## Chlamydomonas reinhardtii low-starch strain sta1-1 over a time course of 0.2 M NaCl salt stress, with an unsalted control

Cells of the starch-deficient Chlamydomonas reinhardtii strain CC-4325 (sta1-1) were grown in acetate-containing TAP medium under continuous light. The strain lacks the catalytic small subunit of ADP-glucose pyrophosphorylase, so it makes little starch. Mid-log cultures were resuspended in medium with an extra 0.2 M NaCl and sampled at 0, 11 and 18 hours. A parallel culture without added salt was sampled at 18 hours as a control.

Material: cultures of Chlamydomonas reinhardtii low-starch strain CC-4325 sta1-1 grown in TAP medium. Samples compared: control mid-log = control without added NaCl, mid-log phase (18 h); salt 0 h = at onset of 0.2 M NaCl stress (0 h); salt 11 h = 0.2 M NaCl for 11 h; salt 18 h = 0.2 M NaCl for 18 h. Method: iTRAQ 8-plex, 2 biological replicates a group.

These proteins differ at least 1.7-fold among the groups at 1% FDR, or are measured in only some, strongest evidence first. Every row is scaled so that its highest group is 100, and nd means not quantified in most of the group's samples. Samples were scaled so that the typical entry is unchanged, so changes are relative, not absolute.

- PHC24 – Cell wall protein pherophorin-C24; control mid-log = 32, salt 0 h = 39, salt 11 h = 57, salt 18 h = 100
- Q3HTK2 – Pherophorin-C5 protein; control mid-log = 100, salt 0 h = 84, salt 11 h = 46, salt 18 h = 43
- LHCSR3 – Stress-related chlorophyll a/b binding protein 2; control mid-log = 48, salt 0 h = 59, salt 11 h = 71, salt 18 h = 100
- CHLREDRAFT_146945 – Glycerol-3-phosphate dehydrogenase; control mid-log = 50, salt 0 h = 50, salt 11 h = 89, salt 18 h = 100
- CHLREDRAFT_187997 – Predicted protein; control mid-log = 53, salt 0 h = 56, salt 11 h = 80, salt 18 h = 100
- CHLREDRAFT_190503 – Predicted protein; control mid-log = 65, salt 0 h = 53, salt 11 h = 73, salt 18 h = 100
- CHLREDRAFT_192823 – Putative uncharacterized protein; control mid-log = 50, salt 0 h = 58, salt 11 h = 91, salt 18 h = 100
- PHC14 – Cell wall protein pherophorin-C14; control mid-log = 49, salt 0 h = 63, salt 11 h = 83, salt 18 h = 100
- PRX5 – Peroxiredoxin, type II; control mid-log = 100, salt 0 h = 71, salt 11 h = 53, salt 18 h = 56
- FAP35 – Flagellar associated protein; control mid-log = 100, salt 0 h = 92, salt 11 h = 92, salt 18 h = 53
- FAP12 – Flagellar associated protein; control mid-log = 78, salt 0 h = 100, salt 11 h = 56, salt 18 h = 57
- UROD1 – Uroporphyrinogen decarboxylase; control mid-log = 100, salt 0 h = 76, salt 11 h = 54, salt 18 h = 60
- PETE – Plastocyanin, chloroplastic; control mid-log = 100, salt 0 h = 67, salt 11 h = 53, salt 18 h = 52
- CHLREDRAFT_205649 – Thylakoid lumen protein; control mid-log = 88, salt 0 h = 100, salt 11 h = 63, salt 18 h = 55
- LCI23 – Low-CO2-inducible protein; control mid-log = 57, salt 0 h = 60, salt 11 h = 100, salt 18 h = 91
- CHLREDRAFT_182946 – Predicted protein; control mid-log = 54, salt 0 h = 61, salt 11 h = 83, salt 18 h = 100
- CHLREDRAFT_142024 – ABC transporter domain-containing protein; control mid-log = 59, salt 0 h = 53, salt 11 h = 78, salt 18 h = 100
- ACS2 – Acetyl CoA synthetase; control mid-log = 100, salt 0 h = 71, salt 11 h = 55, salt 18 h = 59

Glycerol-3-phosphate dehydrogenase, the stress-related light-harvesting protein LHCSR3 and the pherophorins C14 and C24 all reach their highest levels after 18 hours in salt. This fits glycerol production as an osmolyte and a photoprotective stress response. Plastocyanin, peroxiredoxin PRX5 and acetyl-CoA synthetase ACS2 are highest in the unsalted control, which differs from the 0 h sample in time as well as in salt exposure.